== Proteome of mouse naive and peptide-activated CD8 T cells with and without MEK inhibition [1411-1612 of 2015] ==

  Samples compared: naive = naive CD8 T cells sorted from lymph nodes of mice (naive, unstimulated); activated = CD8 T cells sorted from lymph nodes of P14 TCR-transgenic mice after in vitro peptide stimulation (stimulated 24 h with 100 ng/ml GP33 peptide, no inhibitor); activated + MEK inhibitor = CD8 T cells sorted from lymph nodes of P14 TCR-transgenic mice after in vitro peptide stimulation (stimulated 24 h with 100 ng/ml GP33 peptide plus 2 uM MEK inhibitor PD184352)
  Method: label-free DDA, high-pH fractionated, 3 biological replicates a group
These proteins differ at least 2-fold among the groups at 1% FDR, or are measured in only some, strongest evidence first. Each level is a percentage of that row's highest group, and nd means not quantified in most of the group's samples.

  EH domain-containing protein 3 (Ehd3); naive = 100, activated = 42, activated + MEK inhibitor = 58
  Axin interactor, dorsalization-associated protein (Aida); naive = 100, activated = 34, activated + MEK inhibitor = 44
  Carboxypeptidase M (Cpm); naive = 100, activated = 29, activated + MEK inhibitor = 39
  DnaJ homolog subfamily C member 10 (Dnajc10); naive = 100, activated = 57, activated + MEK inhibitor = 42
  Importin subunit alpha-3 (Kpna4); naive = 40, activated = 100, activated + MEK inhibitor = 91
  Large ribosomal subunit protein mL40 (Mrpl40); naive = 46, activated = 100, activated + MEK inhibitor = 85
  Semaphorin-7A (Sema7a); naive = nd, activated = 100, activated + MEK inhibitor = 37
  Thioredoxin-related transmembrane protein 2 (Tmx2); naive = 100, activated = 43, activated + MEK inhibitor = 57
  Lambda-crystallin homolog (Cryl1); naive = 100, activated = 42, activated + MEK inhibitor = 46
  Poly(A) polymerase alpha (Papola); naive = 48, activated = 97, activated + MEK inhibitor = 100
  Pyridoxal phosphate homeostasis protein (Plpbp); naive = 42, activated = 73, activated + MEK inhibitor = 100
  Transcription factor BTF3 homolog 4 (Btf3l4); naive = 37, activated = 67, activated + MEK inhibitor = 100
  Ribosome quality control complex subunit NEMF (Nemf); naive = 41, activated = 100, activated + MEK inhibitor = 79
  Probable rRNA-processing protein EBP2 (Ebna1bp2); naive = 100, activated = 53, activated + MEK inhibitor = 49
  Zinc phosphodiesterase ELAC protein 2 (Elac2); naive = 45, activated = 100, activated + MEK inhibitor = 59
  4-hydroxyphenylpyruvate dioxygenase-like protein (Hpdl); naive = nd, activated = 100, activated + MEK inhibitor = 40
  Ras-related protein Rap-2c (Rap2c); naive = 100, activated = 55, activated + MEK inhibitor = 49
  Transcription factor Gibbin (Ahdc1); naive = 100, activated = 43, activated + MEK inhibitor = 45
  Pseudouridylate synthase 1 homolog (Pus1); naive = 100, activated = 60, activated + MEK inhibitor = 46
  T-complex protein 1 subunit gamma (Cct3); naive = 49, activated = 100, activated + MEK inhibitor = 90
  Armadillo-like helical domain-containing protein 3 (Armh3); naive = 100, activated = 43, activated + MEK inhibitor = 52
  AN1-type zinc finger protein 1 (Zfand1); naive = 100, activated = 43, activated + MEK inhibitor = 31
  STE20-like serine/threonine-protein kinase (Slk); naive = 100, activated = 49, activated + MEK inhibitor = 45
  DNA replication licensing factor MCM5 (Mcm5); naive = 45, activated = 94, activated + MEK inhibitor = 100
  Sentrin-specific protease 3 (Senp3); naive = 45, activated = 100, activated + MEK inhibitor = 85
  Histidine--tRNA ligase, mitochondrial (Hars2); naive = 100, activated = 54, activated + MEK inhibitor = 46
  116 kDa U5 small nuclear ribonucleoprotein component (Eftud2); naive = 47, activated = 100, activated + MEK inhibitor = 80
  Voltage-gated hydrogen channel 1 (Hvcn1); naive = 100, activated = 43, activated + MEK inhibitor = 58
  Ubiquitin carboxyl-terminal hydrolase CYLD (Cyld); naive = 100, activated = 46, activated + MEK inhibitor = 58
  Pre-mRNA-splicing factor SYF2 (Syf2); naive = 100, activated = 44, activated + MEK inhibitor = 51
  Transmembrane protein 168 (Tmem168); naive = 100, activated = 34, activated + MEK inhibitor = 37
  Importin-8 (Ipo8); naive = 39, activated = 88, activated + MEK inhibitor = 100
  Putative adenosylhomocysteinase 3 (Ahcyl2); naive = 100, activated = 43, activated + MEK inhibitor = 59
  Neuronal calcium sensor 1 (Ncs1); naive = nd, activated = 100, activated + MEK inhibitor = 33
  Proteasome subunit beta type-6 (Psmb6); naive = 36, activated = 100, activated + MEK inhibitor = 66
  Large ribosomal subunit protein eL30 (Rpl30); naive = 37, activated = 100, activated + MEK inhibitor = 67
  Ribokinase (Rbks); naive = 41, activated = 49, activated + MEK inhibitor = 100
  Caspase-6 (Casp6); naive = 100, activated = 47, activated + MEK inhibitor = 60
  SUMO-interacting motif-containing protein 1 (Simc1); naive = nd, activated = 100, activated + MEK inhibitor = 33
  Tumor susceptibility gene 101 protein (Tsg101); naive = 33, activated = 100, activated + MEK inhibitor = 97
  NEDD8-activating enzyme E1 regulatory subunit (Nae1); naive = 100, activated = 41, activated + MEK inhibitor = 46
  NADH dehydrogenase [ubiquinone] 1 alpha subcomplex subunit 13 (Ndufa13); naive = 42, activated = 87, activated + MEK inhibitor = 100
  Far upstream element-binding protein 1 (Fubp1); naive = 50, activated = 85, activated + MEK inhibitor = 100
  Probable arginine--tRNA ligase, mitochondrial (Rars2); naive = 45, activated = 100, activated + MEK inhibitor = 78
  Dolichyl-diphosphooligosaccharide--protein glycosyltransferase subunit MAGT1 (Magt1); naive = 100, activated = 41, activated + MEK inhibitor = 40
  COP9 signalosome complex subunit 4 (Cops4); naive = 43, activated = 100, activated + MEK inhibitor = 94
  DnaJ homolog subfamily C member 2 (Dnajc2); naive = 44, activated = 100, activated + MEK inhibitor = 67
  RNA-binding protein 15 (Rbm15); naive = 100, activated = 53, activated + MEK inhibitor = 45
  2-hydroxyacyl-CoA lyase 2 (Ilvbl); naive = 100, activated = 43, activated + MEK inhibitor = 48
  Myosin light polypeptide 6 (Myl6); naive = 40, activated = 73, activated + MEK inhibitor = 100
  HEAT repeat-containing protein 6 (Heatr6); naive = 40, activated = 99, activated + MEK inhibitor = 100
  1-acyl-sn-glycerol-3-phosphate acyltransferase gamma (Agpat3); naive = 100, activated = 50, activated + MEK inhibitor = 44
  Endoplasmin (Hsp90b1); naive = 49, activated = 100, activated + MEK inhibitor = 93
  Dihydropteridine reductase (Qdpr); naive = 48, activated = 100, activated + MEK inhibitor = 96
  Density-regulated protein (Denr); naive = 100, activated = 47, activated + MEK inhibitor = 43
  Superkiller complex protein 3 (Skic3); naive = 48, activated = 98, activated + MEK inhibitor = 100
  Nucleolar protein 56 (Nop56); naive = 100, activated = 58, activated + MEK inhibitor = 47
  Small ribosomal subunit protein mS39 (Ptcd3); naive = 47, activated = 92, activated + MEK inhibitor = 100
  Protein phosphatase methylesterase 1 (Ppme1); naive = 45, activated = 100, activated + MEK inhibitor = 86
  FK506-binding protein 15 (Fkbp15); naive = 47, activated = 85, activated + MEK inhibitor = 100
  Heterogeneous nuclear ribonucleoprotein H (Hnrnph1); naive = 100, activated = 65, activated + MEK inhibitor = 46
  PRA1 family protein 2 (Praf2); naive = 41, activated = 97, activated + MEK inhibitor = 100
  Nuclear cap-binding protein subunit 3 (Ncbp3); naive = 100, activated = 47, activated + MEK inhibitor = 62
  DNA methyltransferase 1-associated protein 1 (Dmap1); naive = 100, activated = 53, activated + MEK inhibitor = 45
  Protein farnesyltransferase subunit beta (Fntb); naive = 100, activated = 46, activated + MEK inhibitor = 49
  Type II inositol 1,4,5-trisphosphate 5-phosphatase (Inpp5b); naive = 100, activated = 47, activated + MEK inhibitor = 58
  Eukaryotic translation initiation factor 3 subunit I (Eif3i); naive = 42, activated = 100, activated + MEK inhibitor = 69
  U3 small nucleolar RNA-associated protein 6 homolog (Utp6); naive = 43, activated = 100, activated + MEK inhibitor = 76
  Integrator complex subunit 10 (Ints10); naive = 39, activated = 92, activated + MEK inhibitor = 100
  Lysosomal alpha-mannosidase (Man2b1); naive = 44, activated = 67, activated + MEK inhibitor = 100
  Tubulin-folding cofactor B (Tbcb); naive = 42, activated = 100, activated + MEK inhibitor = 91
  Nuclear receptor-binding protein (Nrbp1); naive = 38, activated = 88, activated + MEK inhibitor = 100
  Ectonucleoside triphosphate diphosphohydrolase 5 (Entpd5); naive = 100, activated = 38, activated + MEK inhibitor = 57
  Septin-2 (Septin2); naive = 43, activated = 100, activated + MEK inhibitor = 94
  Protein max (Max); naive = 100, activated = 44, activated + MEK inhibitor = 64
  GPALPP motifs-containing protein 1 (Gpalpp1); naive = 100, activated = 45, activated + MEK inhibitor = 53
  GTPase-activating protein and VPS9 domain-containing protein 1 (Gapvd1); naive = 47, activated = 100, activated + MEK inhibitor = 93
  Nurim (Nrm); naive = 100, activated = 34, activated + MEK inhibitor = 55
  Glutaryl-CoA dehydrogenase, mitochondrial (Gcdh); naive = 100, activated = 41, activated + MEK inhibitor = 64
  Protein HTATIP2 (Htatip2); naive = 42, activated = 59, activated + MEK inhibitor = 100
  Large ribosomal subunit protein eL31 (Rpl31); naive = 46, activated = 84, activated + MEK inhibitor = 100
  E3 ubiquitin-protein ligase TRIM65 (Trim65); naive = 100, activated = 40, activated + MEK inhibitor = 54
  Ubiquitin conjugation factor E4 B (Ube4b); naive = 46, activated = 100, activated + MEK inhibitor = 71
  Pre-mRNA-splicing factor RBM22 (Rbm22); naive = 100, activated = 52, activated + MEK inhibitor = 45
  Glycylpeptide N-tetradecanoyltransferase 2 (Nmt2); naive = 35, activated = 100, activated + MEK inhibitor = 75
  Glutamate--cysteine ligase catalytic subunit (Gclc); naive = 100, activated = 47, activated + MEK inhibitor = 50
  Inorganic pyrophosphatase 2, mitochondrial (Ppa2); naive = 100, activated = 43, activated + MEK inhibitor = 69
  Probable ATP-dependent RNA helicase DDX47 (Ddx47); naive = 100, activated = 61, activated + MEK inhibitor = 48
  F-box only protein 7 (Fbxo7); naive = 100, activated = 45, activated + MEK inhibitor = 56
  Four and a half LIM domains protein 3 (Fhl3); naive = 100, activated = 64, activated + MEK inhibitor = 36
  Probable aminopeptidase NPEPL1 (Npepl1); naive = 100, activated = 51, activated + MEK inhibitor = 46
  Microtubule-associated serine/threonine-protein kinase 3 (Mast3); naive = 100, activated = 91, activated + MEK inhibitor = 45
  N-alpha-acetyltransferase 35, NatC auxiliary subunit (Naa35); naive = 44, activated = 100, activated + MEK inhibitor = 97
  Phospholipid-transporting ATPase IA (Atp8a1); naive = nd, activated = 44, activated + MEK inhibitor = 100
  Formin-binding protein 4 (Fnbp4); naive = 100, activated = 45, activated + MEK inhibitor = 44
  55 kDa erythrocyte membrane protein (Mpp1); naive = 47, activated = 83, activated + MEK inhibitor = 100
  Serpin B6 (Serpinb6); naive = 42, activated = 90, activated + MEK inhibitor = 100
  Beta-centractin (Actr1b); naive = 38, activated = 95, activated + MEK inhibitor = 100
  Nuclear inhibitor of protein phosphatase 1 (Ppp1r8); naive = 100, activated = 48, activated + MEK inhibitor = 42
  Ras-related protein Rab-11B (Rab11b/Rab11a); naive = 100, activated = 46, activated + MEK inhibitor = 63
  Large ribosomal subunit protein uL4m (Mrpl4); naive = 40, activated = 87, activated + MEK inhibitor = 100
  Acylglycerol kinase, mitochondrial (Agk); naive = 100, activated = 48, activated + MEK inhibitor = 58
  5'-AMP-activated protein kinase catalytic subunit alpha-1 (Prkaa1); naive = 100, activated = 42, activated + MEK inhibitor = 38
  Calcium homeostasis modulator protein 6 (Calhm6); naive = nd, activated = 39, activated + MEK inhibitor = 100
  Mediator of RNA polymerase II transcription subunit 24 (Med24); naive = 41, activated = 95, activated + MEK inhibitor = 100
  Myotubularin-related protein 5 (Sbf1); naive = 100, activated = 52, activated + MEK inhibitor = 49
  Nuclear pore complex protein Nup160 (Nup160); naive = 42, activated = 100, activated + MEK inhibitor = 68
  Mitochondrial 2-oxoglutarate/malate carrier protein (Slc25a11); naive = 100, activated = 41, activated + MEK inhibitor = 49
  Serine/threonine-protein phosphatase 2A catalytic subunit beta isoform (Ppp2cb); naive = 100, activated = 37, activated + MEK inhibitor = 40
  Mediator of RNA polymerase II transcription subunit 12 (Med12); naive = 41, activated = 100, activated + MEK inhibitor = 88
  Polypyrimidine tract-binding protein 3 (Ptbp3); naive = 49, activated = 78, activated + MEK inhibitor = 100
  Chromatin target of PRMT1 protein (Chtop); naive = 42, activated = 80, activated + MEK inhibitor = 100
  Protein VAC14 homolog (Vac14); naive = 47, activated = 90, activated + MEK inhibitor = 100
  Cleavage and polyadenylation specificity factor subunit 4 (Cpsf4); naive = 39, activated = 100, activated + MEK inhibitor = 97
  U5 small nuclear ribonucleoprotein TSSC4 (Tssc4); naive = 100, activated = 55, activated + MEK inhibitor = 47
  Sperm-associated antigen 7 (Spag7); naive = 100, activated = 48, activated + MEK inhibitor = 47
  RNA-binding protein 33 (Rbm33); naive = 100, activated = 46, activated + MEK inhibitor = 48
  Prohibitin-2 (Phb2); naive = 49, activated = 100, activated + MEK inhibitor = 79
  DEP domain-containing protein 1B (Depdc1b); naive = nd, activated = 33, activated + MEK inhibitor = 100
  Argininosuccinate lyase (Asl); naive = 100, activated = 48, activated + MEK inhibitor = 64
  Pre-mRNA-splicing factor ISY1 homolog (Isy1); naive = 48, activated = 86, activated + MEK inhibitor = 100
  NADH dehydrogenase [ubiquinone] iron-sulfur protein 2, mitochondrial (Ndufs2); naive = 100, activated = 48, activated + MEK inhibitor = 51
  Peptide deformylase, mitochondrial (Pdf); naive = nd, activated = 100, activated + MEK inhibitor = 38
  DnaJ homolog subfamily B member 4 (Dnajb4); naive = 100, activated = 37, activated + MEK inhibitor = 42
  Lipid scramblase CLPTM1L (Clptm1l); naive = 100, activated = 48, activated + MEK inhibitor = 40
  Translational activator of cytochrome c oxidase 1 (Taco1); naive = 100, activated = 58, activated + MEK inhibitor = 39
  Probable RNA-binding protein 19 (Rbm19); naive = 47, activated = 100, activated + MEK inhibitor = 82
  Zinc finger protein Aiolos (Ikzf3); naive = 100, activated = 48, activated + MEK inhibitor = 75
  Zinc finger protein 830 (Znf830); naive = 100, activated = 45, activated + MEK inhibitor = 47
  Zinc finger ZZ-type and EF-hand domain-containing protein 1 (Zzef1); naive = 100, activated = 48, activated + MEK inhibitor = 51
  Antiviral innate immune response effector IFIT1 (Ifit1); naive = 100, activated = 41, activated + MEK inhibitor = 50
  Coiled-coil domain-containing protein 50 (Ccdc50); naive = nd, activated = 100, activated + MEK inhibitor = 50
  Mediator of RNA polymerase II transcription subunit 27 (Med27); naive = 44, activated = 90, activated + MEK inhibitor = 100
  Exosome complex component RRP45 (Exosc9); naive = 35, activated = 100, activated + MEK inhibitor = 66
  Tropomyosin alpha-4 chain (Tpm4); naive = 44, activated = 100, activated + MEK inhibitor = 88
  Protein virilizer homolog (Virma); naive = 46, activated = 97, activated + MEK inhibitor = 100
  Signal transducing adapter molecule 2 (Stam2); naive = 43, activated = 88, activated + MEK inhibitor = 100
  Far upstream element-binding protein 2 (Khsrp); naive = 50, activated = 90, activated + MEK inhibitor = 100
  Sortilin-related receptor (Sorl1); naive = 100, activated = 44, activated + MEK inhibitor = 73
  5'-AMP-activated protein kinase subunit gamma-1 (Prkag1); naive = 100, activated = 38, activated + MEK inhibitor = 40
  ATP-dependent RNA helicase A (Dhx9); naive = 100, activated = 51, activated + MEK inhibitor = 50
  Transmembrane 9 superfamily member 3 (Tm9sf3); naive = 100, activated = 56, activated + MEK inhibitor = 50
  Tudor-interacting repair regulator protein (Nudt16l1); naive = 43, activated = 71, activated + MEK inhibitor = 100
  Reactive oxygen species modulator 1 (Romo1); naive = nd, activated = 100, activated + MEK inhibitor = 35
  Serine/threonine-protein phosphatase 6 catalytic subunit (Ppp6c); naive = 100, activated = 64, activated + MEK inhibitor = 41
  Casein kinase II subunit beta (Csnk2b); naive = 37, activated = 100, activated + MEK inhibitor = 77
  Histone-lysine N-methyltransferase SETD1B (Setd1b); naive = 100, activated = 40, activated + MEK inhibitor = 55
  5-hydroxymethyl-dUMP N-hydrolase (Dnph1); naive = nd, activated = 100, activated + MEK inhibitor = 41
  Calcium homeostasis endoplasmic reticulum protein (Cherp); naive = 49, activated = 100, activated + MEK inhibitor = 83
  Transducin-like enhancer protein 3 (Tle3); naive = 100, activated = 71, activated + MEK inhibitor = 48
  CLIP-associating protein 2 (Clasp2); naive = 50, activated = 97, activated + MEK inhibitor = 100
  10 kDa heat shock protein, mitochondrial (Hspe1); naive = 40, activated = 100, activated + MEK inhibitor = 87
  p21-activated protein kinase-interacting protein 1 (Pak1ip1); naive = 100, activated = 57, activated + MEK inhibitor = 39
  V-type proton ATPase subunit a (Tcirg1); naive = 100, activated = 36, activated + MEK inhibitor = 58
  Vacuolar protein sorting-associated protein 16 homolog (Vps16); naive = 49, activated = 99, activated + MEK inhibitor = 100
  Heterogeneous nuclear ribonucleoprotein Q (Syncrip); naive = 48, activated = 99, activated + MEK inhibitor = 100
  Disks large homolog 3 (Dlg3); naive = 46, activated = 71, activated + MEK inhibitor = 100
  Brefeldin A-inhibited guanine nucleotide-exchange protein 1 (Arfgef1); naive = 41, activated = 95, activated + MEK inhibitor = 100
  GPI-anchor transamidase component PIGT (Pigt); naive = 100, activated = 62, activated + MEK inhibitor = 43
  Leucine-rich repeat flightless-interacting protein 1 (Lrrfip1); naive = 100, activated = 43, activated + MEK inhibitor = 51
  Telomeric repeat-binding factor 1 (Terf1); naive = 100, activated = 39, activated + MEK inhibitor = 66
  Actin-related protein 2 (Actr2); naive = 48, activated = 96, activated + MEK inhibitor = 100
  Zinc finger protein RFP (Trim27); naive = 35, activated = 100, activated + MEK inhibitor = 45
  Coiled-coil domain-containing protein 93 (Ccdc93); naive = 100, activated = 49, activated + MEK inhibitor = 51
  DNA-directed RNA polymerase III subunit RPC2 (Polr3b); naive = 38, activated = 100, activated + MEK inhibitor = 75
  Integrator complex subunit 5 (Ints5); naive = 100, activated = 63, activated + MEK inhibitor = 40
  Heterogeneous nuclear ribonucleoprotein A/B (Hnrnpab); naive = 50, activated = 100, activated + MEK inhibitor = 89
  Deoxyhypusine synthase (Dhps); naive = nd, activated = 100, activated + MEK inhibitor = 47
  Germinal-center associated nuclear protein (Mcm3ap); naive = 49, activated = 100, activated + MEK inhibitor = 97
  PRA1 family protein 3 (Arl6ip5); naive = 100, activated = 46, activated + MEK inhibitor = 53
  Proline-, glutamic acid- and leucine-rich protein 1 (Pelp1); naive = 100, activated = 57, activated + MEK inhibitor = 48
  Peroxisomal acyl-coenzyme A oxidase 3 (Acox3); naive = 100, activated = 46, activated + MEK inhibitor = 64
  Procollagen-lysine,2-oxoglutarate 5-dioxygenase 2 (Plod2); naive = nd, activated = 100, activated + MEK inhibitor = 42
  NAD-dependent protein deacetylase sirtuin-1 (Sirt1); naive = 47, activated = 100, activated + MEK inhibitor = 98
  Thioredoxin reductase 2, mitochondrial (Txnrd2); naive = 100, activated = 51, activated + MEK inhibitor = 48
  BTB/POZ domain-containing protein KCTD12 (Kctd12); naive = 100, activated = 41, activated + MEK inhibitor = 71
  Protein SEC13 homolog (Sec13); naive = 100, activated = 45, activated + MEK inhibitor = 38
  Glycogen phosphorylase, liver form (Pygl); naive = nd, activated = 37, activated + MEK inhibitor = 100
  Serine/arginine-rich splicing factor 7 (Srsf7); naive = 100, activated = 65, activated + MEK inhibitor = 47
  rRNA-processing protein UTP23 homolog (Utp23); naive = 100, activated = 85, activated + MEK inhibitor = 41
  Signaling lymphocytic activation molecule (Slamf1); naive = nd, activated = 100, activated + MEK inhibitor = 49
  Proteasome activator complex subunit 1 (Psme1); naive = 45, activated = 75, activated + MEK inhibitor = 100
  TNF receptor-associated factor 3 (Traf3); naive = 100, activated = 47, activated + MEK inhibitor = 55
  Lysine-specific demethylase 5A (Kdm5a); naive = 47, activated = 93, activated + MEK inhibitor = 100
  Pleckstrin homology domain containing, family A member 5 (Plekha5); naive = 39, activated = 100, activated + MEK inhibitor = 82
  Nuclear protein MDM1 (Mdm1); naive = 100, activated = 40, activated + MEK inhibitor = 61
  GA-binding protein alpha chain (Gabpa); naive = 100, activated = 53, activated + MEK inhibitor = 49
  Unconventional prefoldin RPB5 interactor (Uri1); naive = 47, activated = 100, activated + MEK inhibitor = 88
  Protein ILRUN (Ilrun); naive = 100, activated = 43, activated + MEK inhibitor = 56
  Stomatin-like protein 2, mitochondrial (Stoml2); naive = 44, activated = 100, activated + MEK inhibitor = 89
  Anaphase-promoting complex subunit 2 (Anapc2); naive = 100, activated = 53, activated + MEK inhibitor = 41
  WD repeat domain 36 (Wdr36); naive = 45, activated = 100, activated + MEK inhibitor = 63
  Zyxin (Zyx); naive = 100, activated = 39, activated + MEK inhibitor = 40
  Transcriptional adapter (Tada2b); naive = 100, activated = 46, activated + MEK inhibitor = 57
  Probable gluconokinase (Idnk); naive = nd, activated = 47, activated + MEK inhibitor = 100
  Volume-regulated anion channel subunit LRRC8C (Lrrc8c); naive = 100, activated = 47, activated + MEK inhibitor = 59
  Ribosomal L1 domain-containing protein 1 (Rsl1d1); naive = 49, activated = 100, activated + MEK inhibitor = 83
  [Pyruvate dehydrogenase [acetyl-transferring]]-phosphatase 1, mitochondrial (Pdp1); naive = 100, activated = 46, activated + MEK inhibitor = 52
  Small ribosomal subunit protein eS7 (Rps7); naive = 44, activated = 100, activated + MEK inhibitor = 73
  TBC1 domain family member 10B (Tbc1d10b); naive = 40, activated = 100, activated + MEK inhibitor = 86
  Anaphase-promoting complex subunit 1 (Anapc1); naive = 44, activated = 100, activated + MEK inhibitor = 86
  COP9 signalosome complex subunit 3 (Cops3); naive = 45, activated = 99, activated + MEK inhibitor = 100